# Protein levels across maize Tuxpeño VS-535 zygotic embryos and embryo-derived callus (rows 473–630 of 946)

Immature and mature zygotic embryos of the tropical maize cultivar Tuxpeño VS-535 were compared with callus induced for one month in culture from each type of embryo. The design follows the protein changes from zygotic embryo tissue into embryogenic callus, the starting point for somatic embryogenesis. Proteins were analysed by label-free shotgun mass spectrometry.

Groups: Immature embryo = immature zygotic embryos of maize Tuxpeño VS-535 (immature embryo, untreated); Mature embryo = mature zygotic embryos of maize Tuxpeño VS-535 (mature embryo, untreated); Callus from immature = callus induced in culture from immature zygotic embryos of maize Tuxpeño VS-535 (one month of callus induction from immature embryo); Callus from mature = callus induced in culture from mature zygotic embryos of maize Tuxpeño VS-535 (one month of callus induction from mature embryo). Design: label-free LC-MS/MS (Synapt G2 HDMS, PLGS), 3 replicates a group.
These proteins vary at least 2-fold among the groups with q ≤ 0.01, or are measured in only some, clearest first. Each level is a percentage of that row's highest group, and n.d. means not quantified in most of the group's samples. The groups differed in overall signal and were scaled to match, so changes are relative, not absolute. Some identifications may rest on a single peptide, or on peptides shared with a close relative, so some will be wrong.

| Id | Name | Immature embryo | Mature embryo | Callus from immature | Callus from mature |
| --- | --- | --- | --- | --- | --- |
| LOC100273428 | Malate dehydrogenase | 100 | 75 | 89 | 39 |
| B6TBY8 | UDP-glucose 6-dehydrogenase | 30 | 58 | 100 | 89 |
| LOC103645840 | D-3-phosphoglycerate dehydrogenase | 100 | 35 | 76 | 89 |
| TUBA6 | Tubulin alpha-6 chain | 100 | 63 | 27 | 24 |
| ENO1_4 | Enolase 1 | 100 | 47 | 67 | 76 |
| LOC100282847 | UDP-glucose 6-dehydrogenase | 30 | 58 | 100 | 89 |
| LOC103652717 | Heat shock 70 kDa protein 3 | 100 | 86 | 38 | n.d. |
| ZEAMMB73_Zm00001d043086 | 23-bisphosphoglycerate-independent phosphoglycerate mutase 1 | 73 | 34 | 100 | 92 |
| ZEAMMB73_Zm00001d037877 | Elongation factor 1-alpha | 77 | 100 | 35 | 54 |
| PER2_20 | Peroxidase | n.d. | n.d. | 100 | 38 |
| ZEAMMB73_Zm00001d011087 | Actin-7 | 80 | 47 | 98 | 100 |
| ZEAMMB73_Zm00001d003730 | Histone H3.2 | 100 | 75 | 23 | 34 |
| Pgk-2 | Phosphoglycerate kinase | 98 | 49 | 100 | 59 |
| B6TKG5 | Quercetin 3-O-methyltransferase 1 | n.d. | n.d. | 100 | 40 |
| B6SL40 | D-3-phosphoglycerate dehydrogenase | 100 | 35 | 62 | 92 |
| ZEAMMB73_Zm00001d035722 | Actin-7 | 82 | 48 | 99 | 100 |
| ENO1_7 | Enolase 1 | 50 | 27 | 60 | 100 |
| ACT1 | Actin-1 | 38 | 29 | 87 | 100 |
| LOC100191561 | Actin-7 | 82 | 48 | 99 | 100 |
| FRK1 | Fructokinase-1 | n.d. | 24 | 100 | 77 |
| MubC5 | Polyubiquitin | 90 | 100 | 27 | 20 |
| PPDK2 | Pyruvate_ phosphate dikinase 2 | 59 | 100 | 47 | 22 |
| Q41752 | Clone MubG1 ubiquitin | 91 | 100 | 27 | 20 |
| UBQ10 | Polyubiquitin 10 | 91 | 100 | 30 | 21 |
| ZEAMMB73_Zm00001d015327 | Ubiquitin1 | 92 | 100 | 33 | 22 |
| LOC100381658 | 23-bisphosphoglycerate-independent phosphoglycerate mutase 1 | 73 | 36 | 100 | 92 |
| Zm00014a_032898 | Glutamine synthetase | n.d. | n.d. | 100 | 29 |
| Q5EBY7 | Heat shock protein 70 | 100 | 62 | 45 | 39 |
| Maz87 | Actin | 72 | 45 | 91 | 100 |
| ZEAMMB73_Zm00001d003017 | Adenosine kinase 2 | 29 | n.d. | 100 | 35 |
| LOC100382075 | 60S ribosomal protein L4-1 | 100 | 65 | n.d. | 42 |
| RPL4A_1 | 60S ribosomal protein L4-1 | 100 | 57 | n.d. | 37 |
| ubq-1_0 | Polyubiquitin-A | 91 | 100 | 30 | 21 |
| ZEAMMB73_Zm00001d053838 | Ubiquitin2 | 91 | 100 | 30 | 21 |
| ZEAMMB73_Zm00001d009640 | Malate dehydrogenase | 100 | 72 | 91 | 38 |
| ZEAMMB73_Zm00001d053834 | Polyubiquitin containing 7 ubiquitin monomers | 91 | 100 | 30 | 21 |
| AC97_3 | Actin-97 | 82 | 48 | 99 | 100 |
| H3C2 | Histone H3.2 | 100 | 75 | 25 | 37 |
| ZEAMMB73_Zm00001d042536 | Fructokinase1 | n.d. | 26 | 100 | 65 |
| ZEAMMB73_Zm00001d025381 | Histone H3.2 | 100 | 75 | 25 | 37 |
| ZEAMMB73_Zm00001d018957 | 60S ribosomal protein L4-1 | 100 | 62 | n.d. | 42 |
| FRK1_1 | Fructokinase-1 | n.d. | 25 | 100 | 68 |
| ubq-1_1 | Polyubiquitin-A | 93 | 100 | 30 | 22 |
| MED37C_0 | Putative mediator of RNA polymerase II transcription subunit 37c | 100 | 84 | 61 | 41 |
| ZEAMMB73_Zm00001d009990 | Superoxide dismutase | 29 | 100 | 72 | n.d. |
| LOC103646212 | Adenosine kinase 2 | 28 | n.d. | 100 | 34 |
| HSP70_4 | Heat shock protein | 100 | 84 | 61 | 39 |
| lox1 | Lipoxygenase | n.d. | n.d. | 100 | 23 |
| LOC100279513 | Transket_pyr domain-containing protein | 82 | 33 | 100 | 89 |
| UGD5_1 | UDP-glucose 6-dehydrogenase 5 | 33 | 58 | 100 | 87 |
| Os05g0567100_4 | Aspartic proteinase oryzasin-1 | 25 | 100 | 48 | n.d. |
| B6SK79 | 60S ribosomal protein L4 | 100 | 60 | n.d. | 39 |
| LOC100274264 | Malate dehydrogenase | 100 | 66 | 81 | 38 |
| ZEAMMB73_Zm00001d031128 | 5-methyltetrahydropteroyltriglutamate--homocysteine methyltransferase 1 | 65 | 60 | 100 | 49 |
| LOC100279549 | UDP-glucose 6-dehydrogenase | 32 | 56 | 100 | 89 |
| ZEAMMB73_Zm00001d007824 | 60S ribosomal protein L4-1 | 100 | 60 | n.d. | 39 |
| GST3 | Glutathione S-transferase 3 | n.d. | n.d. | 100 | 37 |
| Q5XPI0 | Putative 14-3-3 protein | 100 | 35 | 31 | 27 |
| ZEAMMB73_Zm00001d012518 | 2_3-bisphosphoglycerate-independent phosphoglycerate mutase | 100 | 43 | 99 | 97 |
| MED37C_1 | Putative mediator of RNA polymerase II transcription subunit 37c | 100 | 80 | 62 | 45 |
| B7ZYP5 | UDP-glucose 6-dehydrogenase | 33 | 52 | 100 | 82 |
| ZEAMMB73_Zm00001d031688 | Putative 14-3-3 protein | 100 | 35 | 32 | 27 |
| HSP70_5 | Heat shock cognate protein | 100 | 84 | 60 | 43 |
| RIXI_1 | Xylanase inhibitor protein 1 | n.d. | n.d. | 100 | 39 |
| LOC100193000 | Triose phosphate isomerase2 | 64 | 33 | 89 | 100 |
| ZEAMMB73_Zm00001d037656 | Xylanase inhibitor protein 1 | n.d. | n.d. | 100 | 39 |
| ZEAMMB73_Zm00001d011086 | Actin-7 | 83 | 48 | 92 | 100 |
| LOC541942 | 5-methyltetrahydropteroyltriglutamate--homocysteine methyltransferase 1 | 65 | 61 | 100 | 50 |
| Zm00014a_037403 | 5-methyltetrahydropteroyltriglutamate--homocysteine S-methyltransferase | 65 | 61 | 100 | 50 |
| ZEAMMB73_Zm00001d045293 | Aspartic proteinase A1 | 31 | 100 | 34 | n.d. |
| Q7SIC9 | Transketolase, chloroplastic | 89 | 36 | 100 | 90 |
| gst3b | Glutathione transferase III(B) | n.d. | n.d. | 100 | 37 |
| B4FRC6 | Peptidase A1 domain-containing protein | n.d. | n.d. | 100 | 35 |
| C0PDB9 | Tubulin beta chain | 85 | 100 | 45 | n.d. |
| LOC100282849 | Alanine aminotransferase5 | 42 | 63 | 81 | 100 |
| Q9M7E6 | Elongation factor 1-alpha | 53 | 55 | 49 | 100 |
| ACT2_1 | Actin-2 | 36 | n.d. | 83 | 100 |
| ALA2_3 | Alanine aminotransferase 2 | 46 | 75 | 72 | 100 |
| GSTU1_1 | Putative glutathione S-transferase GSTU1 | n.d. | 22 | 55 | 100 |
| ZEAMMB73_Zm00001d016118 | ATP synthase subunit 1 | 52 | 81 | 100 | 36 |
| ZEAMMB73_Zm00001d039143 | Actin-7 | 35 | n.d. | 81 | 100 |
| ZEAMMB73_Zm00001d045451 | Transketolase 1 | 87 | 37 | 100 | 87 |
| TKTC_1 | Transketolase_ chloroplastic | 84 | 38 | 100 | 83 |
| Zm00014a_014906 | Superoxide dismutase | 38 | 100 | 92 | n.d. |
| GST5 | Glutathione transferase | n.d. | 23 | 55 | 100 |
| B6U2X8 | Xylanase inhibitor protein 1 | n.d. | n.d. | 100 | 40 |
| B4G177 | Transket_pyr domain-containing protein | 82 | 36 | 100 | 88 |
| LOC100193398 | Superoxide dismutase | 34 | 100 | 80 | n.d. |
| Zm00014a_008307 | Leucine aminopeptidase 2_ chloroplastic | n.d. | 30 | 100 | 44 |
| ZEAMMB73_Zm00001d028630 | Heat shock cognate 70 kDa protein 2 | 100 | 80 | 70 | 49 |
| REFA1_6 | Elongation factor 1-alpha | 73 | 100 | 28 | 40 |
| B6U1E4 | Heat shock cognate 70 kDa protein 2 | 100 | 81 | 69 | 49 |
| BX6_1 | DIBOA-glucoside dioxygenase BX6 | 30 | n.d. | n.d. | 100 |
| Zm00014a_015931 | Malate dehydrogenase | 100 | 70 | 92 | 40 |
| B6TGG2 | 2_3-bisphosphoglycerate-independent phosphoglycerate mutase | 100 | 42 | 93 | 89 |
| Q9LKY5 | Tubulin alpha chain | 100 | 55 | 35 | 42 |
| LOC100281806 | Heat shock cognate 70 kDa protein 2 | 100 | 81 | 69 | 50 |
| Q9M7E5 | Elongation factor 1-alpha | 54 | 57 | 50 | 100 |
| PGMC2_4 | Phosphoglucomutase_ cytoplasmic 2 | 88 | 100 | 89 | 30 |
| Zm00014a_022321 | Stress-related protein | 100 | n.d. | 28 | n.d. |
| SODA.3 | Superoxide dismutase [Mn] 3.4, mitochondrial | 34 | 100 | 80 | n.d. |
| P30792 | 2,3-bisphosphoglycerate-independent phosphoglycerate mutase | 100 | 47 | 99 | 98 |
| LOC100193705 | Alanine aminotransferase 2 mitochondrial | 47 | 77 | 72 | 100 |
| ZEAMMB73_Zm00001d014393 | Aspartic proteinase A1 | n.d. | 100 | 34 | n.d. |
| B8A1N1 | Stress-related protein | 100 | n.d. | 28 | n.d. |
| B6SHF0 | 14-3-3-like protein | 100 | 35 | 33 | 30 |
| PMGI_4 | 2_3-bisphosphoglycerate-independent phosphoglycerate mutase | 100 | 47 | 99 | 95 |
| LOC542578 | 2_3-bisphosphoglycerate-independent phosphoglycerate mutase | 100 | 47 | 97 | 97 |
| B6T706 | Aspartic proteinase oryzasin-1 | 29 | 100 | 29 | n.d. |
| ZEAMMB73_Zm00001d010321 | Pyruvate orthophosphate dikinase2 | 55 | 100 | 46 | 26 |
| ZEAMMB73_Zm00001d037859 | Superoxide dismutase | 32 | 100 | 92 | n.d. |
| B6UG30 | Triosephosphate isomerase | 51 | 33 | 88 | 100 |
| HSP70_11 | Heat shock cognate protein | 100 | 88 | 62 | 45 |
| ZEAMMB73_Zm00001d022469 | Putative histone-arginine methyltransferase 1.4 | 100 | n.d. | 34 | n.d. |
| C0P778 | Tubulin beta chain | 94 | 100 | 44 | n.d. |
| lipoxygenase | Lipoxygenase | n.d. | n.d. | 100 | 48 |
| ZEAMMB73_Zm00001d034807 | Late embryogenesis abundant protein group 2 | n.d. | 100 | 40 | n.d. |
| Q9M7E4 | Elongation factor 1 alpha | 50 | 54 | 55 | 100 |
| Q43273 | Superoxide dismutase | 39 | 100 | 88 | n.d. |
| B6SHK4 | 14-3-3-like protein | 100 | 36 | 34 | 31 |
| ALA2_2 | Alanine aminotransferase 2 | 46 | 72 | 94 | 100 |
| TUBB3 | Tubulin beta-3 chain | 84 | 100 | 43 | n.d. |
| ZEAMMB73_Zm00001d015348 | Tubulin beta chain | 67 | 100 | 35 | n.d. |
| LOC100191638 | Late embryogenesis abundant protein group 2 | n.d. | 100 | 40 | n.d. |
| Q9S8F0 | Glutathione S-transferase isoform II | n.d. | n.d. | 40 | 100 |
| ZEAMMB73_Zm00001d038806 | Chaperone protein ClpB1 | 26 | 100 | n.d. | n.d. |
| TPIC_4 | Triosephosphate isomerase_ chloroplastic | 60 | 33 | 89 | 100 |
| FOR1_1 | Polygalacturonase inhibitor 1 | n.d. | n.d. | 100 | 38 |
| C0P6E1 | Uncharacterized protein | 86 | 100 | 41 | n.d. |
| P19951 | Small ribosomal subunit protein uS11y | 37 | 54 | 42 | 100 |
| B6TCA2 | Acetyl-CoA acetyltransferase_ cytosolic 1 | 100 | 52 | n.d. | n.d. |
| RPL12_4 | 60S ribosomal protein L12 | 42 | 56 | 68 | 100 |
| B4FTD1 | Glutathione S-transferase III | n.d. | n.d. | 100 | 42 |
| aos2 | Cytochrome P450 CYP74A19 | n.d. | 28 | 100 | 45 |
| ZEAMMB73_Zm00001d013612 | Tubulin beta chain | 86 | 100 | 45 | n.d. |
| B4FCY0 | Elongation factor 1-gamma 2 | 100 | 37 | n.d. | 80 |
| ZEAMMB73_Zm00001d031212 | Thiolase1 | 100 | 53 | n.d. | n.d. |
| RPL12A | 60S ribosomal protein L12-1 | 43 | 56 | 69 | 100 |
| GlxI | Lactoylglutathione lyase | 33 | 100 | 79 | 73 |
| CYP74A2_1 | Allene oxide synthase 2 | n.d. | 28 | 100 | 45 |
| LECRK91_0 | L-type lectin-domain containing receptor kinase IX.1 | 100 | 37 | 28 | n.d. |
| B6TDI1 | 14-3-3-like protein | 100 | 48 | 37 | n.d. |
| SODA.1 | Superoxide dismutase [Mn] 3.2, mitochondrial | 36 | 100 | 88 | n.d. |
| RPL12_5 | 60S ribosomal protein L12 | 42 | 58 | 69 | 100 |
| B6UH55 | Vacuolar ATP synthase catalytic subunit A | 47 | n.d. | 100 | 35 |
| ZEAMMB73_Zm00001d012407 | Triose phosphate isomerase5 | 100 | 44 | 46 | 94 |
| B6STY9 | Salt tolerance protein | n.d. | 100 | 43 | n.d. |
| LOC101202696 | Thiolase1 | 100 | 55 | n.d. | n.d. |
| LIP_3 | Malate synthase | n.d. | n.d. | 46 | 100 |
| Q9M7E2 | Elongation factor 1-alpha | 56 | 57 | 36 | 100 |
| ZEAMMB73_Zm00001d012556 | Tubulin beta chain | 85 | 100 | 40 | n.d. |
| B6TBZ8 | Alanine aminotransferase 2 | 43 | 70 | 87 | 100 |
| LEA14-A_1 | Late embryogenesis abundant protein Lea14-A | n.d. | 100 | 44 | n.d. |
| LOC100216970 | 60S ribosomal protein L12-3 | 43 | 56 | 69 | 100 |
| ZEAMMB73_Zm00001d030216 | Triosephosphate isomerase cytosolic | 49 | 69 | 100 | 75 |
| ZEAMMB73_Zm00001d034593 | 14-3-3-like protein GF14 nu | 100 | 34 | n.d. | n.d. |
| ZEAMMB73_Zm00001d051885 | ATG8-interacting protein 1 | 100 | n.d. | 33 | 56 |
| Zm00014a_003497 | Acetyl-CoA acetyltransferase_ cytosolic 1 | 100 | 55 | n.d. | n.d. |